# Host proteome of the sea anemone Aiptasia (Exaiptasia diaphana) carrying native or non-native dinoflagellate symbionts at control and elevated temperature

Symbiont-free Aiptasia anemones were colonised with their native dinoflagellate Breviolum minutum or with one of two non-native symbionts, Symbiodinium microadriaticum or Durusdinium trenchii, the latter generally regarded as heat-tolerant. After three months, anemones were either kept at 25 °C or warmed by 1 °C per day to 32 °C and held there, then sampled at two time points. Algal cells were removed by centrifugation, so the proteins come from the host fraction of pooled whole anemones. Non-native symbionts reached lower densities than the native one, and only D. trenchii hosts bleached under heat.

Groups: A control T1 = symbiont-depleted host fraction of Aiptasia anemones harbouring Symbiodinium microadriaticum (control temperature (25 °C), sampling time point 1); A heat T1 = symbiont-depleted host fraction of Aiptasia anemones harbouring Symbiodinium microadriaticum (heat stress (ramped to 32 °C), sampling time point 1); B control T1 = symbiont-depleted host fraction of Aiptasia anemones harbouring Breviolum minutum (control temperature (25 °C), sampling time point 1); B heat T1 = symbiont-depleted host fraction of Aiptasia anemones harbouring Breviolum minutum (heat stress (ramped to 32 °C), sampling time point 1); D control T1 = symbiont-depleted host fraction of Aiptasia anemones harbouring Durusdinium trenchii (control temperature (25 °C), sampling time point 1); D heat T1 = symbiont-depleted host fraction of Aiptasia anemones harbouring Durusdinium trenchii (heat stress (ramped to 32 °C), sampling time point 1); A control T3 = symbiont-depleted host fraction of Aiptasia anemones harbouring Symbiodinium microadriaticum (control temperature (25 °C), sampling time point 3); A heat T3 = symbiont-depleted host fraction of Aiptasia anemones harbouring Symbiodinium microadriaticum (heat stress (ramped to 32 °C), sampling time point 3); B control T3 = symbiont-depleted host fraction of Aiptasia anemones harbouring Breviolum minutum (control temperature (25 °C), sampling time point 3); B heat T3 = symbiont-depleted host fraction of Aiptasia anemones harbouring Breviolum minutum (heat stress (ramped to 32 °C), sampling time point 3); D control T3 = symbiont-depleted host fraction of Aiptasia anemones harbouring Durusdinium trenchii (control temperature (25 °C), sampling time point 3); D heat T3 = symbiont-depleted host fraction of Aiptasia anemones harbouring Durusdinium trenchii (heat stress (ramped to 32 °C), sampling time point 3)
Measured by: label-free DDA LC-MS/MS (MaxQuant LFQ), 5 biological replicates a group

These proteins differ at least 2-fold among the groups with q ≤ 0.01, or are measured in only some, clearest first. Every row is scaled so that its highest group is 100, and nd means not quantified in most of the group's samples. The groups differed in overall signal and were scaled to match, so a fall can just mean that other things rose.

Gene or accession,Name,A control T1,A heat T1,B control T1,B heat T1,D control T1,D heat T1,A control T3,A heat T3,B control T3,B heat T3,D control T3,D heat T3
KXJ27025.1,Calumenin-B,3,100,2,91,2,71,3,4,nd,5,<1,4
KXJ14530.1,Glutamine synthetase,9,nd,100,77,44,3,13,10,73,75,13,14
KXJ11047.1,hypothetical protein AC249_AIPGENE7839,100,72,22,22,57,36,67,65,13,12,50,41
KXJ11277.1,Isocitrate lyase,17,6,100,51,56,10,31,22,59,59,22,25
KXJ08873.1,Carbonic anhydrase 2,63,45,18,21,30,49,80,100,18,14,83,88
KXJ12227.1,Cytosolic 10-formyltetrahydrofolate dehydrogenase,97,98,13,16,37,100,47,57,7,8,32,55
KXJ15760.1,hypothetical protein AC249_AIPGENE8654,100,93,45,45,58,54,88,99,32,16,52,52
KXJ23593.1,hypothetical protein AC249_AIPGENE12391,71,100,18,42,38,63,40,55,14,23,42,40
KXJ21289.1,"Delta-1-pyrroline-5-carboxylate dehydrogenase, mitochondrial",70,100,27,17,57,86,76,69,22,19,54,63
KXJ08715.1,Mucin-5B,20,33,67,50,62,30,48,45,83,100,71,57
KXJ20472.1,Glutamate dehydrogenase,33,27,94,100,65,34,49,42,76,76,46,39
KXJ16135.1,Alpha-aminoadipic semialdehyde dehydrogenase,74,100,33,36,65,93,80,95,32,29,64,87
KXJ22033.1,Enoyl-[acyl-carrier-protein] reductase,14,100,nd,nd,nd,72,nd,nd,nd,nd,nd,nd
KXJ11681.1,"Actin, cytoplasmic",45,21,100,78,83,31,95,34,88,79,47,69
KXJ19594.1,"hypothetical protein AC249_AIPGENE11332, partial",26,26,50,49,54,29,46,52,71,100,54,58
KXJ20028.1,Transmembrane protease serine 9,94,70,47,40,100,95,77,83,20,32,61,81
KXJ22240.1,Calmodulin-like protein 3,24,16,100,78,56,20,81,28,77,86,50,26
KXJ16692.1,hypothetical protein AC249_AIPGENE16130,87,100,34,35,47,64,62,75,33,33,45,46
KXJ22209.1,Calmodulin,32,19,87,100,64,26,74,42,80,86,56,50
KXJ18991.1,Betaine--homocysteine S-methyltransferase 1,54,78,22,41,27,100,33,39,32,28,30,36
KXJ14421.1,Phosphoethanolamine N-methyltransferase 3,46,26,83,77,70,19,67,100,44,57,91,79
KXJ21685.1,"Actin, cytoplasmic",58,53,97,99,80,46,93,58,100,95,63,60
KXJ26032.1,"ATP synthase F(0) complex subunit B1, mitochondrial",93,87,78,62,100,89,55,60,39,46,70,66
KXJ19432.1,78 kDa glucose-regulated protein,56,100,54,73,58,69,50,50,46,47,44,47
KXJ18065.1,Catalase,94,79,48,52,71,75,100,94,62,62,87,100
KXJ20793.1,Programmed cell death 6-interacting protein,nd,nd,100,55,26,nd,66,nd,46,35,28,19
KXJ23182.1,Tubulin beta chain,48,44,90,79,84,49,92,51,100,71,58,51
KXJ25134.1,Protein NPC2-like,nd,nd,100,76,nd,nd,nd,nd,43,50,nd,nd
KXJ21296.1,putative cysteine desulfurase,32,19,30,42,26,31,100,61,66,53,63,51
KXJ15785.1,hypothetical protein AC249_AIPGENE8665,89,100,37,51,55,61,81,81,27,37,71,58
KXJ13349.1,Glycine N-methyltransferase,100,56,35,nd,41,44,37,78,36,37,38,50
KXJ14389.1,Polyamine oxidase,24,22,48,46,30,48,49,47,72,100,67,47
KXJ27196.1,Hemicentin-1,30,45,60,51,59,51,73,84,85,100,81,70
KXJ07986.1,Translationally-controlled tumor protein-like,nd,29,68,100,37,26,56,16,nd,50,49,49
KXJ07197.1,"Asparagine synthetase [glutamine-hydrolyzing], partial",46,36,100,44,44,nd,45,48,95,87,38,43
KXJ13363.1,Glutathione S-transferase,91,91,nd,24,55,71,66,100,57,45,78,76
KXJ17492.1,Transmembrane protein Tmp21,nd,67,37,100,54,29,60,18,nd,58,28,18
KXJ10675.1,Serotransferrin,67,100,46,65,72,93,48,57,55,49,52,51
KXJ23469.1,Plasma kallikrein,65,100,40,33,53,89,73,69,44,79,83,63
KXJ24617.1,"NAD(P) transhydrogenase, mitochondrial",80,72,47,37,63,100,51,51,43,25,60,51
KXJ11136.1,Protein disulfide-isomerase A4,61,94,55,100,58,98,44,59,48,52,53,51
KXJ23429.1,Peptidyl-prolyl cis-trans isomerase,29,27,55,55,45,27,100,25,52,56,41,26
KXJ27896.1,Carbonic anhydrase 2,42,37,100,95,72,64,75,66,98,98,90,80
KXJ29117.1,Guanine nucleotide-binding protein subunit alpha-11,54,62,100,63,68,60,70,29,48,76,52,48
KXJ21882.1,Major vault protein,82,100,55,60,70,94,74,92,42,61,91,79
KXJ09352.1,hypothetical protein AC249_AIPGENE18215,59,29,73,60,83,51,100,76,89,99,69,73
KXJ22997.1,MAM and LDL-receptor class A domain-containing protein 1,42,42,89,43,58,30,56,64,100,100,69,68
KXJ22794.1,Peroxiredoxin-4,78,100,54,60,55,90,48,67,42,47,61,59
KXJ21662.1,"Actin, cytoplasmic 1",31,24,100,84,69,26,87,33,92,76,35,31
KXJ18637.1,"Glutamate dehydrogenase, mitochondrial",85,82,47,50,68,100,63,75,nd,34,58,74
KXJ20198.1,hypothetical protein AC249_AIPGENE16005,32,21,65,57,26,42,100,29,50,93,54,43
KXJ11283.1,Malate synthase,54,46,100,92,73,37,94,41,78,77,73,59
KXJ12729.1,CDGSH iron-sulfur domain-containing protein 1,97,100,51,44,88,90,68,83,43,60,81,82
KXJ21211.1,"Cytochrome c oxidase subunit 5B, mitochondrial",65,76,53,49,100,81,63,67,39,35,53,65
KXJ11611.1,Ras-related protein Rab-5B,48,41,95,100,61,58,71,44,73,70,47,43
KXJ28062.1,Thymosin beta-b,47,69,29,50,39,43,33,80,68,65,89,100
KXJ22288.1,hypothetical protein AC249_AIPGENE21158,59,66,56,26,48,73,92,84,68,83,100,66
KXJ12736.1,60S ribosomal protein L10a,100,78,38,41,83,78,83,85,43,49,81,86
KXJ08543.1,Protein NipSnap-like 1,28,83,99,85,nd,78,100,nd,nd,58,64,80
KXJ25863.1,Glutamate dehydrogenase,100,68,nd,nd,38,92,40,47,nd,nd,50,53
KXJ29474.1,Alpha-ketoglutarate-dependent dioxygenase alkB-like 4,29,39,100,99,59,41,49,42,57,61,46,49
KXJ26287.1,Reticulocalbin-3,96,100,56,58,74,79,45,63,39,43,58,62
KXJ27626.1,Inorganic pyrophosphatase,44,50,100,96,54,30,95,47,74,93,41,52
KXJ18508.1,Coactosin-like protein,80,47,68,51,65,40,100,100,58,75,84,94
KXJ18619.1,putative phenylalanine-4-hydroxylase 1,94,100,nd,nd,nd,86,nd,50,nd,nd,37,67
KXJ07674.1,Cysteine and glycine-rich protein 2,67,95,34,58,57,66,63,92,62,99,94,100
KXJ20477.1,hypothetical protein AC249_AIPGENE24070,76,75,47,46,35,76,95,88,72,80,100,65
KXJ09426.1,hypothetical protein AC249_AIPGENE16795,32,55,64,62,51,46,71,65,79,100,77,93
KXJ16668.1,Thioredoxin,54,54,81,66,60,35,100,59,83,77,47,60
KXJ24968.1,ZP domain-containing protein,35,36,72,74,48,38,60,42,76,100,50,58
KXJ12337.1,Anosmin-1,73,38,100,36,58,59,56,77,nd,41,59,49
KXJ15982.1,Blastula protease 10,46,54,72,43,64,44,50,72,55,100,82,80
KXJ27224.1,hypothetical protein AC249_AIPGENE17612,46,38,38,33,41,40,84,59,80,100,95,53
KXJ29976.1,Toxin PsTX-60B,54,55,36,46,37,64,76,79,69,70,100,62
KXJ15253.1,hypothetical protein AC249_AIPGENE14690,48,41,47,57,47,50,67,60,69,94,74,100
KXJ10692.1,hypothetical protein AC249_AIPGENE11684,66,67,68,77,67,52,45,84,100,92,95,84
KXJ17517.1,Ras-related protein Rab-1A,67,63,84,100,69,74,68,40,63,77,62,47
KXJ09979.1,Isocitrate dehydrogenase,45,43,94,100,72,52,88,61,89,83,86,61
KXJ10179.1,60S ribosomal protein L17,93,75,40,40,100,83,92,55,54,63,65,60
KXJ20797.1,Endoplasmic reticulum resident protein 44,81,92,46,65,64,100,43,69,47,55,50,56
KXJ23792.1,Translocon-associated protein subunit alpha,91,95,68,55,100,100,57,93,46,56,71,88
KXJ20901.1,Myotrophin,50,49,49,64,52,52,66,75,80,83,85,100
KXJ17365.1,Signal transducer and activator of transcription 5B,97,89,70,40,80,65,96,88,100,80,66,81
KXJ22798.1,Prostaglandin F synthase,100,69,77,55,86,73,53,64,nd,43,49,48
KXJ29584.1,Actin-related protein 2/3 complex subunit 5,76,100,42,53,65,71,82,87,68,68,69,77
KXJ17139.1,Alpha-adducin,50,61,76,78,83,61,63,75,95,100,96,82
KXJ09218.1,"Propionyl-CoA carboxylase beta chain, mitochondrial",81,100,82,71,79,95,71,68,49,46,53,75
KXJ07641.1,"NADH-ubiquinone oxidoreductase 75 kDa subunit, mitochondrial",79,100,70,70,89,90,90,67,43,50,67,74
KXJ14852.1,Neutral and basic amino acid transport protein rBAT,65,57,90,63,79,70,49,56,100,85,58,48
KXJ16463.1,Nucleoplasmin-like protein ANO39,98,100,49,59,77,100,50,79,58,58,77,92
KXJ21913.1,"GTP:AMP phosphotransferase AK3, mitochondrial",78,100,55,62,70,94,48,75,45,54,86,85
KXJ10757.1,histone H3,100,82,100,67,91,94,86,51,49,51,54,53
KXJ10749.1,Histone H4,98,92,76,47,89,99,100,59,58,54,59,46
KXJ27080.1,Arsenite methyltransferase,77,86,49,67,75,73,93,94,61,57,100,94
KXJ27694.1,"1,2-dihydroxy-3-keto-5-methylthiopentene dioxygenase",90,48,61,55,61,63,78,87,100,88,89,90

Glutamine synthetase, which lets the host assimilate ammonium in exchange with its symbionts, is highest in hosts with the native B. minutum at both time points and nearly lost in heated D. trenchii hosts at the first time point. Isocitrate lyase, a glyoxylate-cycle enzyme tied to lipid use, follows a broadly similar pattern. The study does not spell out how the two sampling points relate to the heating schedule, and the host fraction may retain traces of symbiont material.